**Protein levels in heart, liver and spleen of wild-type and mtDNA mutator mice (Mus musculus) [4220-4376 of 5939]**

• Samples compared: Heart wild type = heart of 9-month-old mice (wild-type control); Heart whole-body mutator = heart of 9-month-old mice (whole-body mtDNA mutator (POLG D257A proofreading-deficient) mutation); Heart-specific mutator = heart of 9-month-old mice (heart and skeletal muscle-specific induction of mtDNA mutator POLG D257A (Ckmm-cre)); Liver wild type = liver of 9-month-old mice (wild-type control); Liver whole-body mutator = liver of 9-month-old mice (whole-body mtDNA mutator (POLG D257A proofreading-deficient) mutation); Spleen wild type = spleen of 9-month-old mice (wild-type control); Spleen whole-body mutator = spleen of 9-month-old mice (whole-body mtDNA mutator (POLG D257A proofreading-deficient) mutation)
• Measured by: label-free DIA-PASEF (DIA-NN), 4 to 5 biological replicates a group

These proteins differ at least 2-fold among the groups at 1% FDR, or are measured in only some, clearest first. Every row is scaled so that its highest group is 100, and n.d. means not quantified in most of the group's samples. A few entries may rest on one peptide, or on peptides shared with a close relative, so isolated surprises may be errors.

| Gene | Description | Heart wild type | Heart whole-body mutator | Heart-specific mutator | Liver wild type | Liver whole-body mutator | Spleen wild type | Spleen whole-body mutator |
| --- | --- | --- | --- | --- | --- | --- | --- | --- |
| Ndrg1 | Protein NDRG1 | 67 | 100 | 66 | 44 | 46 | 85 | 82 |
| Them6 | Protein THEM6 | 99 | 71 | 90 | 38 | 38 | 100 | 77 |
| Nipbl | Nipped-B-like protein | 39 | 43 | 49 | 62 | 55 | 100 | 91 |
| Trmt2a | tRNA (uracil-5-)-methyltransferase homolog A | 40 | 22 | 36 | 59 | 48 | 92 | 100 |
| Fam111a | Serine protease FAM111A | n.d. | n.d. | n.d. | n.d. | n.d. | 26 | 100 |
| Psmd13 | 26S proteasome non-ATPase regulatory subunit 13 | 59 | 60 | 60 | 100 | 86 | 47 | 56 |
| Nudt4 | Diphosphoinositol polyphosphate phosphohydrolase 2 | 84 | 100 | 80 | 87 | 87 | 48 | 53 |
| Bod1l | Biorientation of chromosomes in cell division protein 1-like 1 | 60 | 56 | 51 | 37 | 33 | 100 | 96 |
| Snx7 | Sorting nexin-7 | 56 | 65 | 53 | 100 | 86 | 46 | 41 |
| Tra2a | Transformer-2 protein homolog alpha | 51 | 52 | 43 | 42 | 42 | 100 | 91 |
| Synm | Synemin | 89 | 80 | 81 | 31 | 41 | 100 | 82 |
| Prkar2b | cAMP-dependent protein kinase type II-beta regulatory subunit | n.d. | 24 | n.d. | 19 | 17 | 50 | 100 |
| Stag2 | Cohesin subunit SA-2 | 56 | 45 | 42 | 57 | 59 | 99 | 100 |
| Gatm | Glycine amidinotransferase, mitochondrial | 22 | 14 | n.d. | 38 | 46 | 36 | 100 |
| Uchl5 | Ubiquitin carboxyl-terminal hydrolase isozyme L5 | 48 | 55 | 53 | 83 | 73 | 74 | 100 |
| Abca7 | ATP-binding cassette sub-family A member 7 | 73 | 100 | 76 | 60 | 36 | 49 | 67 |
| Itfg1 | T-cell immunomodulatory protein | 91 | 88 | 100 | 95 | 83 | 53 | 46 |
| Ppp2r2a | Serine/threonine-protein phosphatase 2A 55 kDa regulatory subunit B alpha isoform | 100 | 90 | 98 | 50 | 50 | 68 | 62 |
| Cd5 | T-cell surface glycoprotein CD5 | n.d. | n.d. | n.d. | n.d. | n.d. | 100 | 19 |
| Ptprcap | Protein tyrosine phosphatase receptor type C-associated protein | n.d. | n.d. | n.d. | n.d. | n.d. | 100 | 29 |
| Pura | Transcriptional activator protein Pur-alpha | 91 | 84 | 80 | 100 | 94 | 52 | 45 |
| Alkbh3 | Alpha-ketoglutarate-dependent dioxygenase alkB homolog 3 | 100 | 94 | 87 | 55 | 51 | 46 | 48 |
| Ugt1a7 | UDP-glucuronosyltransferase 1A7 | n.d. | 51 | 23 | 27 | 25 | 51 | 100 |
| Nbeal1 | Neurobeachin like 1 | 100 | 91 | 92 | 62 | 52 | 37 | 42 |
| Ogfod2 | 2-oxoglutarate and iron-dependent oxygenase domain-containing protein 2 | 43 | 43 | 45 | 100 | 80 | 37 | 35 |
| Tmem219 | Insulin-like growth factor-binding protein 3 receptor | n.d. | n.d. | n.d. | 27 | n.d. | 100 | 97 |
| Dhx16 | Pre-mRNA-splicing factor ATP-dependent RNA helicase DHX16 | n.d. | 46 | 40 | 70 | 66 | 100 | 96 |
| Snx12 | Sorting nexin-12 | 44 | 53 | 44 | 54 | 61 | 100 | 75 |
| Ppp1r3g | Protein phosphatase 1 regulatory subunit 3G | n.d. | n.d. | n.d. | 22 | 100 | n.d. | n.d. |
| Ufm1 | Ubiquitin-fold modifier 1 | 43 | 45 | 42 | 80 | 67 | 100 | 64 |
| Tra2b | Transformer-2 protein homolog beta | 51 | 46 | 49 | 72 | 71 | 100 | 89 |
| Psmd6 | 26S proteasome non-ATPase regulatory subunit 6 | 52 | 52 | 54 | 100 | 88 | 50 | 64 |
| Cd14 | Monocyte differentiation antigen CD14 | 47 | 45 | 51 | 41 | 34 | 100 | 71 |
| Tcp1 | T-complex protein 1 subunit alpha | 54 | 47 | 51 | 100 | 80 | 66 | 99 |
| Tacc1 | Transforming acidic coiled-coil-containing protein 1 | 46 | 49 | 44 | 43 | 40 | 83 | 100 |
| Eif5 | Eukaryotic translation initiation factor 5 | 41 | 40 | 46 | 100 | 97 | 66 | 84 |
| Uimc1 | BRCA1-A complex subunit RAP80 | 45 | 52 | 40 | 57 | 45 | 100 | 77 |
| Alpk2 | Alpha-protein kinase 2 | 100 | 75 | 60 | 71 | 80 | 37 | 37 |
| Ahctf1 | Protein ELYS | 43 | 53 | 54 | 63 | 59 | 86 | 100 |
| Ppp1r14b | Protein phosphatase 1 regulatory subunit 14B | 91 | 100 | 88 | 37 | 36 | 72 | 61 |
| Slc25a25 | Mitochondrial adenyl nucleotide antiporter SLC25A25 | n.d. | n.d. | n.d. | 63 | 100 | 34 | 24 |
| Rabep2 | Rab GTPase-binding effector protein 2 | 44 | 44 | 46 | 43 | 33 | 100 | 66 |
| Smim11 | Small integral membrane protein 11 | 75 | 84 | 100 | 56 | 29 | 37 | 32 |
| Cmtr1 | Cap-specific mRNA (nucleoside-2'-O-)-methyltransferase 1 | 47 | 50 | 51 | 62 | 62 | 100 | 80 |
| Gpatch11 | G patch domain-containing protein 11 | 29 | 35 | 32 | 36 | 32 | 100 | 79 |
| Fmo2 | Dimethylaniline monooxygenase [N-oxide-forming] 2 | 56 | 100 | 54 | 31 | 97 | 48 | 25 |
| Noa1 | Nitric oxide-associated protein 1 | 97 | 89 | 100 | 50 | 73 | 40 | 85 |
| Synj2bp | Synaptojanin-2-binding protein | 92 | 79 | 86 | 98 | 100 | 52 | 37 |
| Nedd4 | E3 ubiquitin-protein ligase NEDD4 | 64 | 67 | 61 | 59 | 60 | 46 | 100 |
| Kbtbd11 | Kelch repeat and BTB domain-containing protein 11 | n.d. | n.d. | 29 | n.d. | n.d. | 100 | 42 |
| Dennd5b | DENN domain-containing protein 5B | 68 | 64 | 67 | 88 | 100 | 49 | 28 |
| Zc3h13 | Zinc finger CCCH domain-containing protein 13 | n.d. | 44 | 27 | 44 | 50 | 100 | 89 |
| Nectin1 | Nectin-1 | 37 | 28 | 52 | 100 | 85 | 44 | 25 |
| Usp6nl | USP6 N-terminal-like protein | 100 | 99 | 100 | 73 | 80 | 43 | 47 |
| Psma2 | Proteasome subunit alpha type-2 | 54 | 49 | 56 | 100 | 94 | 64 | 74 |
| Luc7l | Putative RNA-binding protein Luc7-like 1 | 20 | 29 | 34 | 68 | 61 | 95 | 100 |
| Mvd | Diphosphomevalonate decarboxylase | n.d. | n.d. | n.d. | 91 | 100 | 41 | 34 |
| Ugt2b35 | UDP-glucuronosyltransferase | n.d. | n.d. | n.d. | 100 | 75 | 36 | n.d. |
| Col4a2 | Collagen alpha-2(IV) chain | 83 | 95 | 100 | 33 | 29 | 20 | 19 |
| Selenoh | Selenoprotein H | 26 | 31 | n.d. | 26 | 29 | 100 | 53 |
| Lmtk2 | Serine/threonine-protein kinase LMTK2 | 100 | 99 | 98 | 55 | 44 | 48 | 50 |
| Grwd1 | Glutamate-rich WD repeat-containing protein 1 | 40 | 35 | n.d. | 71 | 64 | 89 | 100 |
| Tmod3 | Tropomodulin-3 | 37 | 54 | 41 | 54 | 57 | 100 | 71 |
| Pgrmc2 | Membrane-associated progesterone receptor component 2 | 35 | 44 | 40 | 100 | 76 | 45 | 37 |
| Oard1 | ADP-ribose glycohydrolase OARD1 | 51 | 45 | 36 | 75 | 62 | 100 | 70 |
| Rusf1 | RUS family member 1 | 33 | 30 | 48 | 100 | 90 | 44 | 58 |
| G3bp1 | Ras GTPase-activating protein-binding protein 1 | 48 | 52 | 52 | 67 | 67 | 63 | 100 |
| Rnaseh2b | Ribonuclease H2 subunit B | 37 | n.d. | n.d. | 25 | 31 | 65 | 100 |
| Fadd | FAS-associated death domain protein | 100 | 92 | 90 | 53 | 38 | 46 | 46 |
| Naa16 | N-alpha-acetyltransferase 16, NatA auxiliary subunit | n.d. | n.d. | 44 | 100 | 93 | 49 | 52 |
| Chkb | Choline/ethanolamine kinase | 70 | 76 | 68 | 99 | 100 | 61 | 40 |
| Fbxl15 | F-box/LRR-repeat protein 15 | 68 | 64 | 67 | 100 | 82 | 45 | 42 |
| Mme | Neprilysin | 33 | 33 | 50 | 100 | 60 | 53 | 44 |
| Trmt112 | Multifunctional methyltransferase subunit TRM112-like protein | 38 | 48 | 36 | 40 | 47 | 100 | 100 |
| Smcr8 | Guanine nucleotide exchange protein SMCR8 | 100 | 81 | 71 | 39 | 47 | 49 | 57 |
| Ripk3 | Receptor-interacting serine/threonine-protein kinase 3 | 41 | 33 | 33 | 28 | 31 | 100 | 100 |
| Mcmbp | Mini-chromosome maintenance complex-binding protein | 51 | 48 | 42 | 54 | 54 | 81 | 100 |
| Exosc6 | Exosome complex component MTR3 | 48 | 58 | 47 | 62 | 67 | 100 | 86 |
| Ppp1r12c | Protein phosphatase 1 regulatory subunit 12C | 79 | 100 | 79 | 46 | 40 | 66 | 67 |
| Kif15 | Kinesin-like protein KIF15 | 83 | 100 | 65 | n.d. | n.d. | 29 | 55 |
| Trim47 | E3 ubiquitin-protein ligase TRIM47 | 70 | 100 | 86 | 50 | 48 | 74 | 76 |
| Prdx2 | Peroxiredoxin-2 | 100 | 84 | 95 | 47 | 43 | 75 | 70 |
| Pea15 | Astrocytic phosphoprotein PEA-15 | 69 | 68 | 77 | 36 | 40 | 100 | 72 |
| Skic3 | Superkiller complex protein 3 | 48 | 61 | 51 | 100 | 94 | 60 | 74 |
| Clns1a | Methylosome subunit pICln | 44 | 31 | 37 | 37 | 32 | 86 | 100 |
| Cenpe | Centromere-associated protein E | 100 | 98 | 97 | 43 | 47 | 39 | 79 |
| Pag1 | Phosphoprotein associated with glycosphingolipid-enriched microdomains 1 | n.d. | n.d. | n.d. | 28 | 33 | 100 | 65 |
| Nubp1 | Cytosolic Fe-S cluster assembly factor NUBP1 | 43 | 47 | 43 | 100 | 86 | 87 | 84 |
| Igkv8-28 | Immunoglobulin kappa variable 8-28 | 67 | 58 | 73 | 39 | 29 | 100 | 31 |
| Ythdf2 | YTH domain-containing family protein 2 | 39 | 43 | 38 | 54 | 48 | 76 | 100 |
| Matr3 | Matrin-3 | 53 | 50 | 50 | 69 | 70 | 100 | 88 |
| Poldip3 | Polymerase delta-interacting protein 3 | n.d. | n.d. | n.d. | 48 | 45 | 100 | 71 |
| Fn1 | Fibronectin | 50 | 52 | 66 | 95 | 100 | 32 | 49 |
| Tmem260 | Protein O-mannosyl-transferase TMEM260 | n.d. | n.d. | 33 | 100 | 90 | 45 | 40 |
| Ibtk | Inhibitor of Bruton tyrosine kinase | n.d. | n.d. | 36 | 81 | 81 | 58 | 100 |
| Igkv1-135 | Immunoglobulin kappa variable 1-135 | 58 | 66 | 81 | 32 | 36 | 100 | 34 |
| Map2 | Microtubule-associated protein 2 | 93 | 88 | 100 | 50 | 32 | 83 | 53 |
| Gtf2a2 | Transcription initiation factor IIA subunit 2 | n.d. | n.d. | n.d. | 40 | 39 | 100 | 80 |
| Cdyl | Chromodomain Y-like protein | n.d. | 36 | n.d. | 32 | 35 | 74 | 100 |
| Mgrn1 | E3 ubiquitin-protein ligase MGRN1 | 96 | 98 | 100 | 75 | 74 | 44 | 40 |
| Ptrh2 | Peptidyl-tRNA hydrolase 2, mitochondrial | 73 | 76 | 83 | 100 | 82 | 39 | 66 |
| Ctbs | Di-N-acetylchitobiase | 50 | 51 | 55 | 75 | 89 | 100 | 78 |
| Chd1l | Chromodomain-helicase-DNA-binding protein 1-like | 33 | 29 | 30 | 46 | 56 | 71 | 100 |
| Rnaset2a/Rnaset2b | Ribonuclease T2-A | 33 | 38 | 34 | 73 | 63 | 83 | 100 |
| Anapc1 | Anaphase-promoting complex subunit 1 | 70 | 67 | 63 | 44 | 44 | 88 | 100 |
| Emilin1 | EMILIN-1 | 50 | 86 | 50 | 36 | 56 | 78 | 100 |
| Rpe | Ribulose-phosphate 3-epimerase | 39 | n.d. | 44 | 99 | 87 | 100 | 100 |
| Mul1 | Mitochondrial ubiquitin ligase activator of NFKB 1 | 100 | 87 | 90 | 68 | 54 | n.d. | 42 |
| Dse | Dermatan-sulfate epimerase | n.d. | n.d. | n.d. | 27 | 45 | 73 | 100 |
| Mpp1 | 55 kDa erythrocyte membrane protein | 38 | 30 | 39 | 37 | 43 | 81 | 100 |
| Igkv7-33 | Ig kappa chain V-I region S107A | 52 | 38 | 100 | 61 | 20 | 80 | 26 |
| Nmt2 | Glycylpeptide N-tetradecanoyltransferase 2 | 36 | 48 | n.d. | 96 | 100 | 46 | 57 |
| Cnot9 | CCR4-NOT transcription complex subunit 9 | 48 | 52 | 49 | 72 | 73 | 97 | 100 |
| Tceal3 | Transcription elongation factor A protein-like 3 | n.d. | n.d. | n.d. | n.d. | 100 | 51 | 25 |
| Ighv1-42 | Immunoglobulin heavy variable V1-42 | 52 | 45 | 70 | 66 | 29 | 100 | 26 |
| Hspe1 | 10 kDa heat shock protein, mitochondrial | 100 | 89 | 83 | 78 | 91 | 32 | 43 |
| Kif18b | Kinesin-like protein KIF18B | 100 | 70 | 77 | n.d. | n.d. | 44 | 55 |
| Rnf123 | E3 ubiquitin-protein ligase RNF123 | 98 | 86 | 100 | 56 | 48 | 51 | 70 |
| Rpusd4 | Pseudouridylate synthase RPUSD4, mitochondrial | 90 | 100 | 93 | 39 | 56 | 40 | 75 |
| Shfl | Shiftless antiviral inhibitor of ribosomal frameshifting protein homolog | 65 | 24 | 62 | 97 | 100 | 62 | 51 |
| Wdr74 | WD repeat-containing protein 74 | n.d. | n.d. | 36 | 40 | 41 | 64 | 100 |
| Itgad | Integrin alpha-D | n.d. | n.d. | n.d. | 18 | n.d. | 92 | 100 |
| Pls1 | Plastin-1 | 20 | 26 | 20 | 27 | 28 | 75 | 100 |
| C2cd5 | C2 domain-containing protein 5 | n.d. | 67 | 81 | 25 | 43 | 100 | 91 |
| Proz | Vitamin K-dependent protein Z | n.d. | n.d. | n.d. | 100 | 81 | 43 | 37 |
| Ccdc88b | Coiled-coil domain-containing protein 88B | 40 | 52 | 66 | 29 | 30 | 100 | 99 |
| Rfc4 | Replication factor C subunit 4 | 41 | 26 | 26 | 57 | 49 | 71 | 100 |
| Cyld | Ubiquitin carboxyl-terminal hydrolase CYLD | 56 | 43 | 52 | 47 | 39 | 100 | 58 |
| Orm1 | Alpha-1-acid glycoprotein 1 | 100 | 100 | 99 | 53 | 51 | 36 | 36 |
| Pole4 | DNA polymerase epsilon subunit 4 | n.d. | n.d. | n.d. | 12 | n.d. | 53 | 100 |
| Ctnna3 | Catenin alpha-3 | 87 | 74 | 100 | n.d. | n.d. | 25 | n.d. |
| Ighg3 | Immunoglobulin heavy constant gamma 3 | 100 | 30 | 100 | 45 | 16 | 89 | 32 |
| Ssu72 | RNA polymerase II subunit A C-terminal domain phosphatase SSU72 | 36 | 41 | 45 | 57 | 56 | 100 | 90 |
| Wdr33 | pre-mRNA 3' end processing protein WDR33 | 42 | 48 | 44 | 50 | 55 | 100 | 91 |
| Rufy3 | Protein RUFY3 | 44 | 53 | 52 | 100 | 87 | 53 | 49 |
| H2-Ab | MHC class II antigen | n.d. | n.d. | n.d. | n.d. | n.d. | 100 | 28 |
| Zrsr2/Zrsr2-ps1 | U2 small nuclear ribonucleoprotein auxiliary factor 35 kDa subunit-related protein 2 | n.d. | 28 | n.d. | 41 | 41 | 59 | 100 |
| Ighv4-1 | Immunoglobulin heavy variable 4-1 | 89 | 71 | 100 | 60 | 38 | 78 | 22 |
| Slpi | Antileukoproteinase | n.d. | n.d. | n.d. | n.d. | 26 | 60 | 100 |
| Riox2 | Ribosomal oxygenase 2 | 47 | 51 | 53 | 56 | 44 | 100 | 90 |
| Vwa3a | von Willebrand factor A domain-containing protein 3A | 93 | 100 | 45 | 34 | 33 | 30 | 38 |
| Aspscr1 | Tether containing UBX domain for GLUT4 | 54 | 48 | 64 | 100 | 93 | 57 | 62 |
| Dolk | Dolichol kinase | 48 | 55 | 44 | 100 | 73 | 28 | 39 |
| Arl2bp | ADP-ribosylation factor-like protein 2-binding protein | 77 | 59 | 63 | 28 | n.d. | 100 | 64 |
| Aurkaip1 | Small ribosomal subunit protein mS38 | n.d. | 100 | 67 | 60 | 77 | 34 | 47 |
| Rad50 | DNA repair protein RAD50 | 39 | 39 | 41 | 43 | 48 | 75 | 100 |
| Nudt18 | 8-oxo-dGDP phosphatase NUDT18 | 100 | 71 | 86 | 48 | 45 | 58 | 37 |
| Rplp1 | Large ribosomal subunit protein P1 | 41 | 50 | 51 | 88 | 100 | 87 | 86 |
| Itpr1 | Inositol 1,4,5-trisphosphate-gated calcium channel ITPR1 | 52 | 58 | 43 | 100 | 94 | 85 | 70 |
| Dvl3 | Segment polarity protein dishevelled homolog DVL-3 | 100 | 98 | 99 | 69 | 54 | 80 | 41 |
| Wdr45 | WD repeat domain phosphoinositide-interacting protein 4 | 36 | 39 | 38 | 100 | 99 | 66 | 74 |
| Cd79a | B-cell antigen receptor complex-associated protein alpha chain | n.d. | n.d. | n.d. | n.d. | n.d. | 100 | 31 |
| Ubac2 | Ubiquitin-associated domain-containing protein 2 | 34 | n.d. | n.d. | 100 | 86 | 55 | 56 |
| Maoa | Amine oxidase [flavin-containing] A | 49 | 66 | 48 | 94 | 100 | 51 | 62 |
| Psmb2 | Proteasome subunit beta type-2 | 50 | 49 | 53 | 100 | 94 | 74 | 79 |
| Vsir | V-type immunoglobulin domain-containing suppressor of T-cell activation | n.d. | 29 | n.d. | 30 | 32 | 100 | 81 |
| Thtpa | Thiamine-triphosphatase | 75 | 78 | 90 | 100 | 93 | 49 | 44 |